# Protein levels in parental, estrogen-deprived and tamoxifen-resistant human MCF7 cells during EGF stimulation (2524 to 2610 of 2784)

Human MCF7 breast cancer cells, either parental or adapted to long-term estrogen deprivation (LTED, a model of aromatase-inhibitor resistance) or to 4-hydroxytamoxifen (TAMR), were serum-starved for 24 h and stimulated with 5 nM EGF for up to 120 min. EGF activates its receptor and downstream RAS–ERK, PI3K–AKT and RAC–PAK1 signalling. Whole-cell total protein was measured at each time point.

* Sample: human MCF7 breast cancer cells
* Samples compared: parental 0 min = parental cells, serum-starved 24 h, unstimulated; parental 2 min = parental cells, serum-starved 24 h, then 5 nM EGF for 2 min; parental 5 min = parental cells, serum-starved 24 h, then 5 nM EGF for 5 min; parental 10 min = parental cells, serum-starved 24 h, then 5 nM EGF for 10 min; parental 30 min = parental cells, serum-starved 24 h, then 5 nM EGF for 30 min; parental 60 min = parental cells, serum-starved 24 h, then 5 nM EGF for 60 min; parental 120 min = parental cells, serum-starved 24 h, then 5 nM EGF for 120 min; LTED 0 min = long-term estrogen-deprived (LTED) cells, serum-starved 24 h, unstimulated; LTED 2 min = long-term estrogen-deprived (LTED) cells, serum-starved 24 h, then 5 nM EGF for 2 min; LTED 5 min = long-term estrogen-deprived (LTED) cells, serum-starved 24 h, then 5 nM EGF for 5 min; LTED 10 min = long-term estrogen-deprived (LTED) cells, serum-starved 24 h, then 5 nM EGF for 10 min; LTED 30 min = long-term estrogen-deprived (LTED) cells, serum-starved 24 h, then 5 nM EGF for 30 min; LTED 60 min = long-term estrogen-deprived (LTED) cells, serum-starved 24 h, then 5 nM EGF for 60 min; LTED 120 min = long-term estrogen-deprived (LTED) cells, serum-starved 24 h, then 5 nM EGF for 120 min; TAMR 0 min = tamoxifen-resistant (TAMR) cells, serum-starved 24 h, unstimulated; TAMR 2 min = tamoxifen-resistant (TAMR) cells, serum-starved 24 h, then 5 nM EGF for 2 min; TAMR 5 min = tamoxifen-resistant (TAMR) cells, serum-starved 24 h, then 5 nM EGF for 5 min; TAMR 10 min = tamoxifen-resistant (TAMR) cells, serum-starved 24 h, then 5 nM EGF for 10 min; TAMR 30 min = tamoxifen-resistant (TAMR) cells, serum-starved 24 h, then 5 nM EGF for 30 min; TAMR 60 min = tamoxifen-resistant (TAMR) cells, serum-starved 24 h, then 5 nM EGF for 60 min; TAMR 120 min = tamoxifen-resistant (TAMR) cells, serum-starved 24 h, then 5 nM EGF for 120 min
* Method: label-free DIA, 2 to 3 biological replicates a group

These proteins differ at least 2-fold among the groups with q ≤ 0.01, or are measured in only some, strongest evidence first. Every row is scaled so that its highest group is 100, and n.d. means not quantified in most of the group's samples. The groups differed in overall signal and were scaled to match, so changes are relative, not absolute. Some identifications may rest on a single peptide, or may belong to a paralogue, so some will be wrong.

gene_name,parental 0 min,parental 2 min,parental 5 min,parental 10 min,parental 30 min,parental 60 min,parental 120 min,LTED 0 min,LTED 2 min,LTED 5 min,LTED 10 min,LTED 30 min,LTED 60 min,LTED 120 min,TAMR 0 min,TAMR 2 min,TAMR 5 min,TAMR 10 min,TAMR 30 min,TAMR 60 min,TAMR 120 min
GPRC5A,35,n.d.,n.d.,n.d.,n.d.,n.d.,n.d.,100,48,73,43,59,77,64,n.d.,n.d.,n.d.,n.d.,n.d.,n.d.,n.d.
SLC26A6,53,71,100,69,84,65,90,67,33,35,28,38,50,53,44,54,46,49,44,34,53
TPGS1,73,100,56,85,73,100,36,23,49,50,31,n.d.,33,57,n.d.,n.d.,n.d.,n.d.,n.d.,n.d.,n.d.
ZNF428,64,69,70,67,65,71,67,86,87,96,85,100,92,86,55,46,57,54,52,56,58
RSL24D1,66,56,56,63,53,46,49,82,84,86,89,81,91,100,100,93,65,67,63,62,64
ABCC10,94,79,88,100,100,99,88,47,47,48,47,56,51,67,71,79,n.d.,80,87,83,79
LETMD1,54,62,48,51,51,53,46,89,74,71,75,73,83,83,100,96,91,82,94,88,91
HAGHL,90,93,96,90,93,100,90,84,100,70,64,61,54,66,40,37,25,35,39,41,37
SELENOF,100,93,92,84,97,78,90,61,27,59,51,43,57,56,62,54,39,53,72,55,58
LRP10,85,100,86,87,88,91,95,54,43,n.d.,n.d.,66,27,57,n.d.,n.d.,55,n.d.,n.d.,n.d.,n.d.
ZFYVE27,51,51,43,41,39,56,68,100,96,91,71,95,89,71,49,59,51,58,51,54,65
DPP7,39,40,39,42,41,41,45,60,58,58,61,61,60,60,95,83,90,97,95,97,100
MUS81,71,78,70,68,75,79,69,37,69,100,81,88,78,91,57,30,32,40,33,n.d.,29
FUNDC1,67,70,75,76,67,76,73,56,54,58,54,68,46,53,87,82,100,91,92,80,79
RNF7,68,64,60,50,55,62,51,78,100,88,87,98,91,91,63,56,62,56,55,44,65
CMTM6,37,46,45,37,40,47,39,62,55,80,67,100,82,76,60,53,62,53,59,47,54
KANK2,74,89,83,87,82,71,92,88,70,83,77,62,95,100,44,56,n.d.,n.d.,26,n.d.,n.d.
PIGX,53,56,52,44,52,49,54,47,52,59,54,66,60,43,61,90,95,90,100,87,90
HACD2,59,36,49,45,47,52,53,87,73,72,64,74,69,62,99,99,99,100,87,78,89
ITFG2,67,75,83,87,68,70,82,49,62,58,44,45,49,61,96,89,89,100,81,87,85
POLK,91,100,79,98,91,89,91,n.d.,n.d.,n.d.,n.d.,n.d.,n.d.,n.d.,n.d.,37,64,n.d.,n.d.,n.d.,45
FOXA2,49,55,50,40,60,51,63,82,68,92,90,100,96,93,n.d.,45,79,46,44,39,35
H3C15,40,36,32,27,39,26,46,100,93,70,97,94,72,96,53,83,86,72,61,88,57
ZFP64,88,100,86,88,100,80,82,52,67,68,61,47,57,62,63,58,72,78,76,51,67
WBP4,93,79,82,100,85,79,94,56,44,49,62,51,52,66,56,64,55,53,49,49,47
ADCK5,79,79,82,77,83,76,78,85,100,96,94,91,95,88,50,71,71,67,70,68,69
ZBTB33,37,50,48,51,44,46,46,69,75,66,63,72,100,76,46,48,62,49,46,42,44
SYDE2,98,86,88,70,99,94,68,n.d.,66,n.d.,97,43,63,100,n.d.,70,n.d.,53,58,n.d.,49
ETV3,49,26,40,37,61,53,63,n.d.,40,48,46,n.d.,74,100,47,36,n.d.,29,34,35,49
RASAL2,95,98,94,91,93,98,100,28,43,51,48,56,51,53,57,59,48,64,60,n.d.,39
LRR1,50,42,55,59,56,61,68,60,53,90,95,66,88,100,69,59,46,70,71,64,64
TNRC18,74,90,80,82,74,69,82,90,92,87,91,81,88,100,57,56,78,55,53,50,74
ICE1,36,45,37,34,50,43,40,83,n.d.,33,38,n.d.,48,46,79,64,100,58,72,90,65
UTP4,100,88,87,87,74,66,63,58,61,58,54,54,44,48,90,92,87,78,75,71,66
ESCO2,100,65,81,68,75,93,82,98,64,84,99,39,70,77,n.d.,n.d.,37,n.d.,n.d.,n.d.,n.d.
STON2,100,92,99,65,76,91,57,n.d.,n.d.,n.d.,n.d.,n.d.,n.d.,n.d.,42,52,n.d.,45,58,44,45
GCH1,n.d.,n.d.,n.d.,n.d.,n.d.,n.d.,n.d.,76,42,62,67,71,61,86,n.d.,49,n.d.,n.d.,100,n.d.,n.d.
PLXDC2,86,96,91,94,85,73,100,86,47,80,48,44,36,31,n.d.,n.d.,n.d.,n.d.,n.d.,n.d.,n.d.
MED12L,100,84,65,89,90,67,n.d.,43,n.d.,n.d.,36,n.d.,n.d.,n.d.,n.d.,87,n.d.,n.d.,97,n.d.,89
NUDT5,63,61,67,67,65,77,67,47,47,42,51,52,46,49,82,100,84,91,93,92,87
CENPK,82,71,58,61,64,66,66,95,100,94,89,91,97,99,48,47,49,58,50,51,51
EIF2AK1,88,88,91,77,77,83,82,100,81,81,89,84,74,75,53,47,55,57,57,60,51
P2RX4,48,52,52,49,53,51,49,78,81,82,73,84,81,69,67,82,100,79,68,81,75
SNX21,60,54,59,56,54,64,60,41,69,66,63,66,53,62,88,82,80,81,100,85,82
PECR,57,76,71,76,58,64,55,73,55,66,56,62,47,48,89,88,99,77,97,100,77
RRP36,100,99,93,89,91,84,91,75,72,68,66,65,73,62,51,70,70,60,50,54,48
RNLS,64,87,100,85,75,55,95,n.d.,n.d.,n.d.,26,n.d.,n.d.,n.d.,n.d.,n.d.,n.d.,38,n.d.,n.d.,n.d.
UQCR10,53,58,68,54,56,64,51,41,53,47,47,54,51,47,72,85,90,100,87,83,75
PAPOLG,50,82,68,74,82,100,79,49,36,29,44,45,40,70,57,70,n.d.,61,48,73,70
PPP1R15B,83,70,81,80,88,100,94,74,71,76,63,n.d.,n.d.,85,n.d.,40,50,n.d.,n.d.,n.d.,67
ZNF354A,100,92,85,88,82,89,93,n.d.,n.d.,n.d.,33,n.d.,n.d.,n.d.,67,67,99,86,67,n.d.,69
PHYKPL,49,42,54,50,55,57,53,100,97,87,90,99,87,93,59,59,62,56,62,63,60
AP5B1,61,78,71,61,65,72,63,64,93,96,91,98,100,83,44,45,60,51,47,41,57
DMD,73,61,62,47,63,64,58,33,83,69,37,45,45,48,n.d.,100,71,93,60,n.d.,91
CISD3,74,88,84,87,99,67,99,81,59,45,60,66,41,38,67,89,94,100,77,84,71
ASNSD1,79,75,78,100,89,87,68,68,63,47,45,73,60,45,n.d.,36,42,28,30,n.d.,39
PDSS1,83,72,75,89,80,78,70,65,53,53,56,46,55,55,81,100,80,96,92,76,81
CALM1/CALM2/CALM3,61,72,75,73,83,89,78,100,81,63,96,95,89,82,72,32,53,47,75,53,39
FOSL2,n.d.,58,n.d.,83,100,68,n.d.,29,n.d.,n.d.,n.d.,n.d.,n.d.,55,n.d.,n.d.,n.d.,n.d.,n.d.,n.d.,n.d.
MDM4,80,82,84,100,99,71,87,78,72,72,63,84,52,76,45,44,55,47,44,43,56
NOP58,68,62,63,66,58,54,49,78,74,73,72,74,68,59,100,96,85,82,72,71,67
IGF1R,96,78,79,100,96,98,83,90,83,95,80,96,97,93,38,71,41,65,58,54,53
SUMO2,66,84,74,78,73,49,73,58,56,54,57,55,41,56,83,81,94,100,88,78,99
PSEN2,45,92,n.d.,59,86,39,100,n.d.,n.d.,n.d.,n.d.,n.d.,n.d.,n.d.,n.d.,n.d.,37,n.d.,n.d.,n.d.,26
PROM2,94,100,93,95,94,94,88,n.d.,n.d.,n.d.,n.d.,n.d.,n.d.,n.d.,88,74,85,61,77,42,74
INSR,80,85,80,78,86,100,93,45,57,65,60,67,59,56,64,51,47,55,61,n.d.,44
CTTNBP2NL,62,75,73,95,71,62,65,95,92,63,83,100,83,95,n.d.,n.d.,43,n.d.,n.d.,n.d.,40
WDR74,62,52,54,49,45,47,44,84,100,86,92,90,87,94,94,85,64,65,57,54,58
MIS18BP1,49,40,n.d.,75,41,61,44,84,59,79,90,70,66,100,n.d.,n.d.,n.d.,n.d.,n.d.,n.d.,n.d.
CLDN7,80,80,93,94,95,89,100,43,45,45,52,57,44,43,80,68,78,92,79,85,72
ZDHHC6,35,n.d.,32,33,27,45,32,76,47,87,69,71,100,61,68,70,50,56,57,61,63
DFFB,70,63,74,74,78,72,64,59,50,61,48,55,55,46,86,80,89,92,100,77,94
PGM2L1,66,55,n.d.,52,65,47,35,95,82,100,93,85,88,90,n.d.,n.d.,n.d.,n.d.,n.d.,n.d.,n.d.
RNF220,87,77,84,71,86,86,85,87,100,87,93,95,87,85,64,53,60,55,50,50,57
WEE1,40,60,46,45,40,45,48,62,92,87,79,100,87,86,62,56,55,57,49,63,62
MUTYH,52,70,67,67,59,55,60,50,51,95,91,100,69,84,31,38,46,39,40,36,36
ATPSCKMT,40,45,n.d.,n.d.,n.d.,46,36,n.d.,n.d.,n.d.,n.d.,n.d.,n.d.,53,96,89,96,100,90,n.d.,66
TMEM70,57,56,63,59,58,59,69,51,54,50,45,57,46,41,87,81,100,93,84,84,72
INO80B,82,100,88,87,84,86,85,47,59,65,66,59,66,78,57,46,57,52,58,41,59
RHBDD1,86,88,99,96,95,83,94,51,47,51,52,48,57,46,n.d.,81,n.d.,100,n.d.,n.d.,n.d.
SELENOK,50,60,66,60,50,36,42,n.d.,n.d.,33,n.d.,n.d.,n.d.,n.d.,100,100,65,99,91,74,95
CARD8,n.d.,n.d.,n.d.,n.d.,43,n.d.,57,100,95,94,75,93,92,96,n.d.,n.d.,n.d.,n.d.,n.d.,n.d.,n.d.
GZF1,87,99,89,100,86,93,87,64,47,81,95,89,92,98,51,56,61,59,63,50,n.d.
BCAS1,n.d.,n.d.,n.d.,n.d.,n.d.,n.d.,n.d.,83,88,72,83,100,70,88,64,75,55,57,48,53,60
SENP1,74,67,57,58,59,60,54,66,76,98,78,90,93,100,40,47,53,46,38,52,51
POT1,76,74,70,71,72,72,72,77,65,99,86,100,97,87,39,63,62,56,56,48,54
TBC1D2,50,64,66,62,48,63,60,79,100,99,91,86,87,81,79,79,85,85,88,78,85